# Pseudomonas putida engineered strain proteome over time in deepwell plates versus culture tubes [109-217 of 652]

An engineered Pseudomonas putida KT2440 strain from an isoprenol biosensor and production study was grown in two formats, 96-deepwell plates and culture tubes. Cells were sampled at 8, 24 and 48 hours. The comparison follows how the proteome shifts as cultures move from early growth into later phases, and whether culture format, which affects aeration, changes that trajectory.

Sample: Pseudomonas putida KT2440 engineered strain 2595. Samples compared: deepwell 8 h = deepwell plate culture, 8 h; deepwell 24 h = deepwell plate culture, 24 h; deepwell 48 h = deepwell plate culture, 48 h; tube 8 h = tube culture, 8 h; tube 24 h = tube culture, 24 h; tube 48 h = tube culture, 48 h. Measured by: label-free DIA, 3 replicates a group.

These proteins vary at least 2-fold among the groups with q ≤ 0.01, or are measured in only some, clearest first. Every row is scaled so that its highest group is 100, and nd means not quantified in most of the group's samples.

Symbol,Protein name,deepwell 8 h,deepwell 24 h,deepwell 48 h,tube 8 h,tube 24 h,tube 48 h
bfr,Ferroxidase,17,33,100,17,31,51
rpmE,Large ribosomal subunit protein bL31,93,66,24,100,81,63
PP_2036,"Dihydrodipicolinate synthase, putative",100,48,32,69,27,20
PP_2059,UPF0337 protein PP_2059,7,29,29,22,36,100
PP_0112,"ABC transporter, periplasmic binding protein, putative",75,99,15,71,100,75
rpmF,Large ribosomal subunit protein bL32,100,60,15,72,56,41
ilvA-1,L-threonine dehydratase,100,8,8,35,nd,nd
ndh,NADH dehydrogenase,32,76,100,14,58,89
PP_1789,"Hydrolase, haloacid dehalogenase-like family",99,nd,nd,100,11,nd
PP_4959,Sensory box protein/response regulator,100,70,54,65,47,11
mexC,Multidrug efflux RND membrane fusion protein MexC,74,18,17,100,46,15
PP_1814,DUF2897 family protein,13,38,53,17,72,100
ppnP,Pyrimidine/purine nucleoside phosphorylase,97,93,13,100,98,65
PP_4770,DUF2076 domain-containing protein,5,3,2,6,5,100
PP_3231,Conserved domain protein,nd,10,17,nd,52,100
PP_5267,Cytochrome c5,98,97,5,69,100,30
PP_1111,"Synthetase, putative",83,26,16,100,66,24
PP_2742,(S)-ureidoglycine aminohydrolase cupin domain-containing protein,4,51,92,nd,nd,100
PP_3291,Metallo-beta-lactamase family protein,8,33,25,14,79,100
mcpP,Methyl-accepting chemotaxis protein McpP,5,54,47,24,100,65
fadB2x,3-hydroxyacyl-CoA dehydrogenase FadB2x,7,12,16,3,73,100
trpE,"Anthranilate synthase, component I",100,83,90,41,33,35
PP_3788,"Non-ribosomal peptide synthetase, putative",61,20,19,100,59,15
mmsA-2,Methylmalonate semialdehyde dehydrogenase,13,56,54,17,76,100
PP_2345,PepSY domain-containing protein,41,72,4,33,100,41
PP_1934,Uncharacterized protein,19,63,100,14,30,80
PP_2474,Glutathione S-transferase family protein,44,74,100,12,28,75
pcaT,Dicarboxylate MFS transporter,36,100,nd,9,81,94
PP_1865,"ISPpu8, transposase",21,21,17,23,100,70
PP_3071,"Acetoacetyl-CoA synthetase, putative",21,88,88,19,74,100
PP_1245,SH3b domain-containing protein,100,41,33,52,24,10
PP_5257,"Oxidoreductase, FAD-binding",4,5,9,5,7,100
PP_1748,Osmoprotectant NAGGN system M42 family peptidase,8,42,48,11,67,100
PP_5234,Nitrogen regulatory protein P-II,87,90,16,88,100,69
trpB,Tryptophan synthase beta chain,59,41,39,100,41,35
cadA-2,Cadmium translocating P-type ATPase,100,31,9,92,18,35
PP_4065,"3-methylcrotonyl-CoA carboxylase, beta subunit, putative",35,86,100,18,43,100
PP_0694,Chromosome partitioning protein,100,nd,nd,23,2,nd
PP_2351,"Acetyl-CoA synthetase, putative",3,24,23,55,95,100
nrdB,Ribonucleoside-diphosphate reductase subunit beta,97,31,35,100,58,30
trpG,"Anthranilate synthase, component II",100,85,93,31,27,31
PP_1487,Tellurite resistance TerB family protein,4,4,10,22,25,100
PP_1661,"Dehydrogenase subunit, putative",40,100,6,23,84,66
PP_1726,"ABC transporter, periplasmic binding protein",89,100,8,93,95,43
PP_1071,"Amino acid ABC transporter, periplasmic amino acid-binding protein",99,86,17,100,94,74
PP_0913,Imelysin-like domain-containing protein,88,27,26,86,100,23
PP_0837,Regulator of flagellation,13,51,37,24,45,100
mdh,Probable malate dehydrogenase,7,47,nd,7,52,100
PP_2037,"Aldolase, putative",100,25,27,53,7,nd
PP_3289,"Acetyltransferase, GNAT family",15,39,36,10,53,100
asnB,Asparagine synthetase,17,54,51,52,65,100
PP_3622,"Isoquinoline 1-oxidoreductase, beta subunit, putative",41,77,9,37,100,84
dadA2,D-amino acid dehydrogenase 2,17,26,34,37,100,41
pqqC,Pyrroloquinoline-quinone synthase,49,88,100,30,34,45
PP_4377,"Flagellin FlaG, putative",100,nd,63,99,29,12
gnuK,Gluconokinase,100,51,41,99,47,26
PP_3629,PhnB-like domain-containing protein,21,93,100,27,59,67
PP_1128,OmpA family protein,18,11,6,nd,nd,100
pobA,4-hydroxybenzoate hydroxylase,5,14,22,5,18,100
PP_0159,CAIB/BAIF family protein,11,52,68,nd,100,97
PP_4554,Activator of Hsp90 ATPase homologue 1/2-like C-terminal domain-containing protein,18,100,99,17,58,97
cdsA,Phosphatidate cytidylyltransferase,10,6,100,nd,nd,nd
PP_0738,Conserved domain protein,6,8,100,nd,nd,nd
rbsB,"Ribose ABC transporter, periplasmic ribose-binding protein",45,2,nd,83,100,8
PP_4285,5-hydroxyisourate hydrolase,41,65,9,55,71,100
ftsH,ATP-dependent zinc metalloprotease FtsH,100,33,21,96,55,22
fruA,"Phosphotransferase system, fructose-specific IIBC component",24,24,21,100,15,26
pcaI,"3-oxoadipate CoA-transferase, subunit A",25,100,91,6,8,23
PP_3294,Universal stress protein family,nd,nd,11,nd,61,100
PP_4017,JmjC domain-containing protein,100,68,7,28,25,nd
PP_3706,ATP-grasp fold RimK-type domain-containing protein,55,32,49,100,69,14
potF-2,"Putrescine ABC transporter, periplasmic putrescine-binding protein",93,85,14,100,90,33
PP_2170,Chorismate mutase family protein,100,21,11,60,21,nd
PP_1099,Cold-shock domain family protein,100,44,45,90,47,25
PP_5157,Conserved domain protein,100,29,12,78,58,nd
PP_0091,"Lipoprotein, putative",12,21,50,13,100,74
clpA,"ATP-dependent Clp protease, ATP-binding subunit ClpA",93,22,22,100,66,43
cheA,Histidine kinase,100,44,41,90,46,28
fpr,Ferredoxin--NADP reductase,96,63,24,100,46,45
katA,Catalase,100,75,91,93,43,36
trpC,Indole-3-glycerol phosphate synthase,100,74,58,44,34,28
braG,"Branched-chain amino acid ABC transporter, ATP-binding protein",94,38,32,100,10,83
PP_3236,"Lipoprotein OprI, putative",nd,17,17,25,94,100
ttg2D,Toluene-tolerance protein,91,100,14,90,88,61
PP_3909,Uncharacterized protein,83,21,21,100,53,nd
PP_3767,Uncharacterized protein,nd,82,100,nd,10,92
PP_2309,Terminase,14,91,100,13,19,20
PP_0367,Pyrroloquinoline quinone biosynthesis protein PqqE,nd,7,52,3,75,100
PP_1207,HIT domain-containing protein,100,73,15,79,68,12
acsA2,Acetyl-coenzyme A synthetase 2,29,60,52,26,75,100
PP_3316,"Chaperone-associated ATPase, putative",nd,98,100,nd,nd,5
mexD,Multidrug efflux RND transporter MexD,100,36,28,82,52,7
trpA,Tryptophan synthase alpha chain,72,49,50,100,42,36
pcaJ,3-oxoadipate CoA-transferase subunit B,71,100,83,23,33,11
PP_0382,Carbon-nitrogen hydrolase family protein,28,77,68,31,89,100
PP_0852,"Transcriptional regulator, Cro/CI family",86,20,32,100,36,32
acoB,"Acetoin dehydrogenase, beta subunit",nd,6,nd,nd,nd,100
thiC,Phosphomethylpyrimidine synthase,93,45,30,100,71,39
PP_4617,Leucine dehydrogenase,10,54,63,11,100,98
PP_0215,Response regulator,24,67,88,33,91,100
PP_4067,"Acetyl-CoA carboxylase, biotin carboxylase, putative",32,70,80,23,43,100
PP_2233,"Hydrolase, isochorismatase family",74,90,100,24,34,36
PP_0282,"Amino acid ABC transporter, periplasmic amino acid-binding protein",95,89,24,86,100,53
PP_2887,Catalase-related peroxidase,nd,20,19,nd,10,100
PP_3147,"Periplasmic polyamine-binding protein, putative",7,56,22,nd,100,90
PP_0868,"Glycine betaine/carnitine/choline ABC transporter, ATP-binding protein, putative",100,58,56,95,69,14
purE,N5-carboxyaminoimidazole ribonucleotide mutase,95,76,23,100,83,66
PP_2488,"Succinic-semialdehyde dehydrogenase, putative",63,100,8,25,32,28
phoQ,Histidine kinase,20,49,49,21,32,100